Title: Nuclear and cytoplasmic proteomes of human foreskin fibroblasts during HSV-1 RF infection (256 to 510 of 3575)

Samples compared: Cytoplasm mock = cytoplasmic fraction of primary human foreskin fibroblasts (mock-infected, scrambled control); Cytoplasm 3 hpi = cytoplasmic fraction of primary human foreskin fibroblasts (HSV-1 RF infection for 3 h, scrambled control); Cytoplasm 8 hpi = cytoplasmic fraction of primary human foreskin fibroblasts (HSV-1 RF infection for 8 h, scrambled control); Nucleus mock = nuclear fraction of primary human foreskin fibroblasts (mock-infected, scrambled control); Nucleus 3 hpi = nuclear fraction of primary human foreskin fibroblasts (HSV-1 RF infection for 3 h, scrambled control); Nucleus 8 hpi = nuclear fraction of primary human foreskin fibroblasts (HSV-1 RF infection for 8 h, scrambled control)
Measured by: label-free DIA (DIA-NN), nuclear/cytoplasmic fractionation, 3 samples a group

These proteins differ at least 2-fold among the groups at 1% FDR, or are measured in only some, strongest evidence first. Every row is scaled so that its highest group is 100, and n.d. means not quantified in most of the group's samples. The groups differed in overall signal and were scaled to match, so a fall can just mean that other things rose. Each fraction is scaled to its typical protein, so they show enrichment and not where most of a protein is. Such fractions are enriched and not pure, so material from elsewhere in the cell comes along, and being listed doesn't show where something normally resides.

Gene	Protein	Cytoplasm mock	Cytoplasm 3 hpi	Cytoplasm 8 hpi	Nucleus mock	Nucleus 3 hpi	Nucleus 8 hpi
GAPDH	Glyceraldehyde-3-phosphate dehydrogenase	100	81	89	4	4	6
IDH1	Isocitrate dehydrogenase [NADP] cytoplasmic	100	97	95	8	7	9
NUP155	Nuclear pore complex protein Nup155	8	8	10	79	92	100
CAVIN1	Caveolae-associated protein 1	7	8	8	78	81	100
EXOSC6	Exosome complex component MTR3	4	7	11	99	100	49
ATP6AP1	V-type proton ATPase subunit S1	7	6	8	87	86	100
CHD4	Chromodomain-helicase-DNA-binding protein 4	6	7	11	100	97	53
SMARCE1	SWI/SNF-related matrix-associated actin-dependent regulator of chromatin subfamily E member 1	n.d.	5	10	98	100	38
FTSJ3	pre-rRNA 2'-O-ribose RNA methyltransferase FTSJ3	n.d.	2	4	100	85	76
TKT	Transketolase	99	94	100	5	4	7
ANXA6	Annexin A6	100	96	100	7	6	9
PWP1	Periodic tryptophan protein 1 homolog	6	11	14	100	37	30
MYDGF	Myeloid-derived growth factor	100	99	97	n.d.	2	3
SEH1L	Nucleoporin SEH1	7	9	10	81	90	100
IMP3	U3 small nucleolar ribonucleoprotein protein IMP3	n.d.	n.d.	2	76	100	95
MED23	Mediator of RNA polymerase II transcription subunit 23	3	n.d.	8	78	100	55
TOR1AIP1	Torsin-1A-interacting protein 1	8	9	12	93	100	59
TRA2A	Transformer-2 protein homolog alpha	7	7	8	87	100	80
ACTG1	Actin, cytoplasmic 2	4	3	4	68	63	100
NGDN	Neuroguidin	n.d.	n.d.	4	85	100	83
DKC1	H/ACA ribonucleoprotein complex subunit DKC1	9	8	11	85	100	86
PELP1	Proline-, glutamic acid- and leucine-rich protein 1	n.d.	n.d.	4	82	100	67
NHLRC3	NHL repeat-containing protein 3	9	7	10	82	83	100
TEX10	Testis-expressed protein 10	n.d.	n.d.	4	90	100	69
DDX5	Probable ATP-dependent RNA helicase DDX5	9	9	11	82	100	71
USP36	Ubiquitin carboxyl-terminal hydrolase 36	52	n.d.	2	97	100	86
DDX47	Probable ATP-dependent RNA helicase DDX47	4	4	6	100	98	72
ZC3H18	Zinc finger CCCH domain-containing protein 18	3	3	5	100	88	72
DDX18	ATP-dependent RNA helicase DDX18	3	4	4	80	100	81
EBNA1BP2	Probable rRNA-processing protein EBP2	n.d.	n.d.	3	100	89	77
CAV2	Caveolin-2	5	6	7	95	93	100
SRRM2	Serine/arginine repetitive matrix protein 2	6	7	12	95	100	36
GAR1	H/ACA ribonucleoprotein complex subunit 1	8	6	9	85	100	87
CS	Citrate synthase, mitochondrial	99	100	98	7	6	9
UBE2V2	Ubiquitin-conjugating enzyme E2 variant 2	99	100	94	n.d.	n.d.	2
PARN	Poly(A)-specific ribonuclease PARN	7	6	8	94	100	48
PAK1IP1	p21-activated protein kinase-interacting protein 1	5	4	6	77	100	67
NOLC1	Nucleolar and coiled-body phosphoprotein 1	8	8	9	82	96	100
LDHB	L-lactate dehydrogenase B chain	95	100	97	6	6	10
TGFBI	Transforming growth factor-beta-induced protein ig-h3	23	9	5	100	61	80
SUMO1	Small ubiquitin-related modifier 1	6	5	12	95	90	100
IK	Protein Red	8	10	11	100	89	50
ATAD2	ATPase family AAA domain-containing protein 2	4	5	10	100	97	40
SMARCC1	SWI/SNF complex subunit SMARCC1	5	n.d.	11	93	100	40
SUN2	SUN domain-containing protein 2	7	7	8	99	100	84
HCFC1	Host cell factor 1	8	10	15	100	96	31
LDHA	L-lactate dehydrogenase A chain	98	94	100	7	7	9
DCAF13	DDB1- and CUL4-associated factor 13	3	n.d.	n.d.	87	100	99
CNPY2	Protein canopy homolog 2	93	93	100	4	3	4
PLIN3	Perilipin-3	80	100	82	4	5	8
AAAS	Aladin	2	2	n.d.	68	85	100
GSTP1	Glutathione S-transferase P	99	92	100	5	7	8
INTS7	Integrator complex subunit 7	7	6	8	90	100	48
TOP1	DNA topoisomerase 1	9	9	10	82	96	100
PRNP	Major prion protein	9	7	6	94	94	100
SART1	U4/U6.U5 tri-snRNP-associated protein 1	7	6	12	100	97	54
PRPF3	U4/U6 small nuclear ribonucleoprotein Prp3	6	8	14	94	100	51
CRNKL1	Crooked neck-like protein 1	7	6	11	97	100	41
PEA15	Astrocytic phosphoprotein PEA-15	51	100	81	4	4	5
NCOA5	Nuclear receptor coactivator 5	5	n.d.	3	85	100	90
SMARCC2	SWI/SNF complex subunit SMARCC2	3	6	11	91	100	42
SAP18	Histone deacetylase complex subunit SAP18	1	n.d.	4	89	96	100
ERP29	Endoplasmic reticulum resident protein 29	93	92	100	4	4	9
BYSL	Bystin	9	9	14	79	100	50
WDR43	WD repeat-containing protein 43	n.d.	n.d.	2	83	100	88
MDH2	Malate dehydrogenase, mitochondrial	95	93	100	4	5	7
UTP20	Small subunit processome component 20 homolog	3	n.d.	6	91	100	61
MDH1	Malate dehydrogenase, cytoplasmic	98	99	100	7	7	9
HYCC1	Hyccin	11	7	7	100	96	100
RCL1	RNA 3'-terminal phosphate cyclase-like protein	n.d.	n.d.	4	89	100	69
GK	Glycerol kinase	6	5	5	54	66	100
HDAC2	Histone deacetylase 2	6	9	7	87	100	46
GNG12	Guanine nucleotide-binding protein G(I)/G(S)/G(O) subunit gamma-12	4	7	6	100	74	99
GNS	N-acetylglucosamine-6-sulfatase	83	100	81	9	7	12
RBBP5	Retinoblastoma-binding protein 5	4	5	12	100	97	40
NOL10	Nucleolar protein 10	n.d.	n.d.	3	90	100	87
WDR33	pre-mRNA 3' end processing protein WDR33	3	n.d.	8	99	100	71
ISY1	Pre-mRNA-splicing factor ISY1 homolog	6	6	10	94	100	39
POLD1	DNA polymerase delta catalytic subunit	100	97	97	n.d.	3	n.d.
SNRPB	Small nuclear ribonucleoprotein-associated proteins B and B'	8	9	13	100	98	42
TMEM131	Transmembrane protein 131	4	3	3	50	100	78
GPI	Glucose-6-phosphate isomerase	93	86	100	6	9	9
TRA2B	Transformer-2 protein homolog beta	6	5	8	78	100	86
ZYX	Zyxin	100	93	98	6	7	8
GNAL/GNAS	Guanine nucleotide-binding protein G(olf) subunit alpha	4	5	4	88	100	91
PGAM1	Phosphoglycerate mutase 1	100	84	96	6	7	7
SYNE1	Nesprin-1	10	10	11	94	96	100
SIN3A	Paired amphipathic helix protein Sin3a	4	3	10	97	100	36
PFN1	Profilin-1	100	100	93	7	8	10
PGK1	Phosphoglycerate kinase 1	100	90	95	8	9	12
ALDH1A1	Aldehyde dehydrogenase 1A1	100	100	100	6	5	8
ADAM33	Disintegrin and metalloproteinase domain-containing protein 33	2	n.d.	1	96	100	70
FYTTD1	UAP56-interacting factor	n.d.	n.d.	2	90	100	58
CCDC86	Coiled-coil domain-containing protein 86	6	7	9	100	90	69
NXF1	Nuclear RNA export factor 1	8	9	14	95	100	99
PRDX2	Peroxiredoxin-2	93	100	98	8	7	8
CPSF3	Cleavage and polyadenylation specificity factor subunit 3	7	6	9	86	100	65
CPNE1	Copine-1	86	100	100	8	7	10
QKI	KH domain-containing RNA-binding protein QKI	10	11	12	100	88	59
CWC22	Pre-mRNA-splicing factor CWC22 homolog	7	4	13	100	89	39
SNX12	Sorting nexin-12	90	84	100	8	9	11
MYADM	Myeloid-associated differentiation marker	7	6	8	64	100	90
BMP2K	BMP-2-inducible protein kinase	8	11	11	74	83	100
ARID1A	AT-rich interactive domain-containing protein 1A	3	n.d.	10	100	98	42
HNRNPUL2	Heterogeneous nuclear ribonucleoprotein U-like protein 2	10	11	11	82	100	81
NUP214	Nuclear pore complex protein Nup214	9	10	10	85	89	100
OCC1	Overexpressed in colon carcinoma 1 protein	3	5	3	100	64	100
NUP50	Nuclear pore complex protein Nup50	6	6	6	92	100	95
RPL7L1	Ribosomal protein uL30-like	n.d.	n.d.	4	98	100	71
XAB2	Pre-mRNA-splicing factor SYF1	5	5	10	100	98	40
RAP1GDS1	Rap1 GTPase-GDP dissociation stimulator 1	98	97	100	5	n.d.	n.d.
TAGLN	Transgelin	100	91	85	6	6	8
POLR2A	DNA-directed RNA polymerase II subunit RPB1	8	6	7	100	98	90
PAFAH1B3	Platelet-activating factor acetylhydrolase IB subunit alpha1	87	86	100	5	6	4
FSCN1	Fascin	100	90	98	9	8	11
THOC1	THO complex subunit 1	n.d.	n.d.	3	86	100	88
PPIA	Peptidyl-prolyl cis-trans isomerase A	100	79	93	6	9	10
PRDX1	Peroxiredoxin-1	100	87	93	9	6	10
DNTTIP2	Deoxynucleotidyltransferase terminal-interacting protein 2	1	5	1	94	100	93
DDX24	ATP-dependent RNA helicase DDX24	n.d.	n.d.	5	100	100	51
PGD	6-phosphogluconate dehydrogenase, decarboxylating	92	94	100	9	10	10
AHCTF1	Protein ELYS	5	11	9	88	93	100
ATAD3A	ATPase family AAA domain-containing protein 3A	9	9	10	73	77	100
PRPF31	U4/U6 small nuclear ribonucleoprotein Prp31	9	9	13	91	100	48
SNRPD3	Small nuclear ribonucleoprotein Sm D3	8	9	13	93	100	35
UGDH	UDP-glucose 6-dehydrogenase	100	97	100	6	8	9
MYH10	Myosin-10	6	9	10	100	68	47
ZC3HC1	Zinc finger C3HC-type protein 1	4	3	n.d.	93	95	100
POLR1A	DNA-directed RNA polymerase I subunit RPA1	6	9	11	84	100	76
CBR3	Carbonyl reductase [NADPH] 3	91	90	100	7	6	10
PEPD	Xaa-Pro dipeptidase	97	92	100	6	6	8
UMPS	Uridine 5'-monophosphate synthase	91	94	100	5	n.d.	n.d.
HSPE1	10 kDa heat shock protein, mitochondrial	87	100	96	5	4	10
SMPD4	Sphingomyelin phosphodiesterase 4	11	12	11	60	71	100
SMARCB1	SWI/SNF-related matrix-associated actin-dependent regulator of chromatin subfamily B member 1	8	9	18	91	100	49
PBRM1	Protein polybromo-1	n.d.	n.d.	4	93	100	55
DPYSL2	Dihydropyrimidinase-related protein 2	94	93	100	7	7	13
RSF1	Remodeling and spacing factor 1	2	2	9	100	86	51
CLIC1	Chloride intracellular channel protein 1	94	96	100	9	9	10
GNB1	Guanine nucleotide-binding protein G(I)/G(S)/G(T) subunit beta-1	7	8	7	91	79	100
LSM8	U6 snRNA-associated Sm-like protein LSm8	10	11	17	100	96	40
RPF2	Ribosome production factor 2 homolog	n.d.	n.d.	4	96	100	70
NQO1	NAD(P)H dehydrogenase [quinone] 1	100	97	100	7	9	9
GARS1	Glycine--tRNA ligase	92	94	100	7	8	8
P4HB	Protein disulfide-isomerase	97	99	100	14	8	18
PAK2	Serine/threonine-protein kinase PAK 2	89	89	100	n.d.	n.d.	6
INTS9	Integrator complex subunit 9	2	n.d.	8	92	100	62
SSRP1	FACT complex subunit SSRP1	12	10	13	56	100	81
PPA1	Inorganic pyrophosphatase	93	100	92	6	9	13
SOD1	Superoxide dismutase [Cu-Zn]	75	100	67	4	3	6
ATAD3B/ATAD3A	ATPase family AAA domain-containing protein 3B	9	9	9	65	70	100
TSPYL1	Testis-specific Y-encoded-like protein 1	n.d.	n.d.	3	100	78	13
LASP1	LIM and SH3 domain protein 1	100	99	92	10	8	14
TUBA4A/TUBA1C/TUBA8	Tubulin alpha-4A chain	88	86	100	7	10	16
NME2P1/NME2	Putative nucleoside diphosphate kinase	95	89	100	6	7	10
TUBA1C	Tubulin alpha-1C chain	88	81	100	6	7	12
HNRNPH1	Heterogeneous nuclear ribonucleoprotein H	8	9	8	72	85	100
PRDX6	Peroxiredoxin-6	95	100	97	7	8	10
ARPC1A	Actin-related protein 2/3 complex subunit 1A	12	10	10	43	71	100
RRS1	Ribosome biogenesis regulatory protein homolog	23	n.d.	4	97	100	82
PPP1R10	Serine/threonine-protein phosphatase 1 regulatory subunit 10	6	8	8	97	100	86
EXOSC5	Exosome complex component RRP46	4	6	14	91	100	53
GDI2	Rab GDP dissociation inhibitor beta	93	94	100	7	8	11
BMS1	Ribosome biogenesis protein BMS1 homolog	n.d.	n.d.	3	100	100	69
ABRACL	Costars family protein ABRACL	85	100	96	5	4	5
NIP7	60S ribosome subunit biogenesis protein NIP7 homolog	3	n.d.	5	78	100	75
NUDT16L1	Tudor-interacting repair regulator protein	5	6	5	91	100	100
SET	Protein SET	92	96	100	9	5	8
NOC2L	Nucleolar complex protein 2 homolog	n.d.	n.d.	3	90	100	85
SUPT16H	FACT complex subunit SPT16	12	11	13	53	100	86
CAVIN2	Caveolae-associated protein 2	7	10	8	88	81	100
SNTB2	Beta-2-syntrophin	10	11	12	80	87	100
UBR5	E3 ubiquitin-protein ligase UBR5	6	5	12	94	100	21
PDIA3	Protein disulfide-isomerase A3	99	97	100	11	9	14
NCBP1	Nuclear cap-binding protein subunit 1	11	9	11	69	80	100
PLRG1	Pleiotropic regulator 1	4	5	7	100	94	46
ACTR3	Actin-related protein 3	14	10	12	43	80	100
KHDRBS1	KH domain-containing, RNA-binding, signal transduction-associated protein 1	7	8	11	95	100	74
SRSF7	Serine/arginine-rich splicing factor 7	8	8	10	71	98	100
UTP3	Something about silencing protein 10	n.d.	n.d.	3	88	100	85
SNRPD2	Small nuclear ribonucleoprotein Sm D2	8	10	12	100	93	46
PSME2	Proteasome activator complex subunit 2	93	93	100	8	10	9
CSTF2T	Cleavage stimulation factor subunit 2 tau variant	9	11	13	100	88	47
EEF2	Elongation factor 2	100	93	94	8	8	11
RTN4	Reticulon-4	100	92	94	5	5	9
EXOSC2	Exosome complex component RRP4	4	4	10	97	100	54
VDAC3	Non-selective voltage-gated ion channel VDAC3	9	7	7	52	74	100
MED1	Mediator of RNA polymerase II transcription subunit 1	7	3	10	80	100	55
CRMP1/DPYSL3/DPYSL2	Dihydropyrimidinase-related protein 1	100	88	89	7	7	14
TXNDC5	Thioredoxin domain-containing protein 5	96	84	100	7	6	7
DPYSL3	Dihydropyrimidinase-related protein 3	98	98	100	10	10	17
CHTOP	Chromatin target of PRMT1 protein	3	n.d.	5	67	100	58
RBFOX2	RNA binding protein fox-1 homolog 2	10	11	15	90	100	79
WARS1	Tryptophan--tRNA ligase, cytoplasmic	95	81	100	5	7	11
ACLY	ATP-citrate synthase	99	95	100	12	9	15
RBM19	Probable RNA-binding protein 19	5	n.d.	5	96	100	71
NAMPT	Nicotinamide phosphoribosyltransferase	97	93	100	6	4	9
ADNP	Activity-dependent neuroprotector homeobox protein	7	9	12	100	100	59
SNX3	Sorting nexin-3	100	95	93	11	12	14
SAMM50	Sorting and assembly machinery component 50 homolog	1	1	1	72	90	100
INTS13	Integrator complex subunit 13	8	10	14	93	100	52
LEMD3	Inner nuclear membrane protein Man1	12	11	15	89	100	75
UBA1	Ubiquitin-like modifier-activating enzyme 1	93	90	100	8	8	10
DDX23	Probable ATP-dependent RNA helicase DDX23	5	6	10	100	85	52
GANAB	Neutral alpha-glucosidase AB	100	91	100	8	8	11
HNRNPD	Heterogeneous nuclear ribonucleoprotein D0	11	9	11	79	100	87
ATP11C	Phospholipid-transporting ATPase IG	10	10	7	98	97	100
PKM	Pyruvate kinase PKM	100	100	99	9	9	12
FDPS	Farnesyl pyrophosphate synthase	100	97	99	5	n.d.	9
CPM	Carboxypeptidase M	n.d.	n.d.	4	78	100	80
EXOSC8	Exosome complex component RRP43	8	10	14	100	97	58
TIMP3	Metalloproteinase inhibitor 3	26	14	10	100	60	34
HNRNPAB	Heterogeneous nuclear ribonucleoprotein A/B	10	11	12	88	100	92
VPS26A	Vacuolar protein sorting-associated protein 26A	100	93	99	15	13	18
WDR74	WD repeat-containing protein 74	n.d.	n.d.	6	87	100	66
G6PD	Glucose-6-phosphate 1-dehydrogenase	97	85	100	8	8	9
UROD	Uroporphyrinogen decarboxylase	97	92	100	n.d.	7	21
ARPC5L	Actin-related protein 2/3 complex subunit 5-like protein	10	10	10	51	74	100
EMP3	Epithelial membrane protein 3	6	5	5	59	92	100
RRP8	Ribosomal RNA-processing protein 8	n.d.	n.d.	4	89	100	63
TXNRD1	Thioredoxin reductase 1, cytoplasmic	100	93	99	6	8	15
THOC3	THO complex subunit 3	8	6	5	91	100	90
MED12	Mediator of RNA polymerase II transcription subunit 12	5	n.d.	n.d.	81	100	48
SMARCA4	SWI/SNF-related matrix-associated actin-dependent regulator of chromatin subfamily A member 4	3	n.d.	12	98	100	46
CALR	Calreticulin	100	95	89	10	8	12
HSP90B1	Endoplasmin	97	100	95	12	8	15
RNPS1	RNA-binding protein with serine-rich domain 1	1	6	2	85	100	97
ATP6V0A2	V-type proton ATPase 116 kDa subunit a 2	11	12	13	87	87	100
VPS35	Vacuolar protein sorting-associated protein 35	94	92	100	10	10	12
SVIL	Supervillin	10	12	10	81	70	100
PLBD2	Putative phospholipase B-like 2	100	92	90	14	12	16
UTP14A	U3 small nucleolar RNA-associated protein 14 homolog A	2	n.d.	3	100	77	62
STAG1	Cohesin subunit SA-1	4	n.d.	6	93	94	100
AKR1B1	Aldo-keto reductase family 1 member B1	92	93	100	7	9	9
MPHOSPH8	M-phase phosphoprotein 8	n.d.	n.d.	5	93	100	79
SGCB	Beta-sarcoglycan	9	9	8	77	100	95
GNAI1	Guanine nucleotide-binding protein G(i) subunit alpha-1	8	7	9	92	100	90
TOGARAM2	TOG array regulator of axonemal microtubules protein 2	3	n.d.	10	100	77	63
ME2	NAD-dependent malic enzyme, mitochondrial	100	93	98	6	n.d.	5
NME2	Nucleoside diphosphate kinase B	84	100	72	9	10	13
EXOSC7	Exosome complex component RRP42	9	8	17	100	99	58
PSAT1	Phosphoserine aminotransferase	98	96	100	19	7	9
ACTG2/ACTA1	Actin, gamma-enteric smooth muscle	12	8	12	62	74	100
SEPTIN2	Septin-2	95	97	100	9	10	13
TPT1	Translationally-controlled tumor protein	100	77	77	8	8	14
PCK2	Phosphoenolpyruvate carboxykinase [GTP], mitochondrial	99	100	99	16	8	16
SUPT6H	Transcription elongation factor SPT6	10	10	10	87	82	100
ARHGDIA	Rho GDP-dissociation inhibitor 1	98	100	90	9	9	11
CAPNS1	Calpain small subunit 1	96	97	100	5	9	9
SPTLC2	Serine palmitoyltransferase 2	95	100	97	19	n.d.	8
SYMPK	Symplekin	3	4	10	94	100	66
TNC	Tenascin	34	15	7	100	22	24
CTSB	Cathepsin B	100	84	83	13	6	13
CNN2	Calponin-2	100	78	86	5	6	12
TNS1	Tensin-1	15	14	14	83	100	94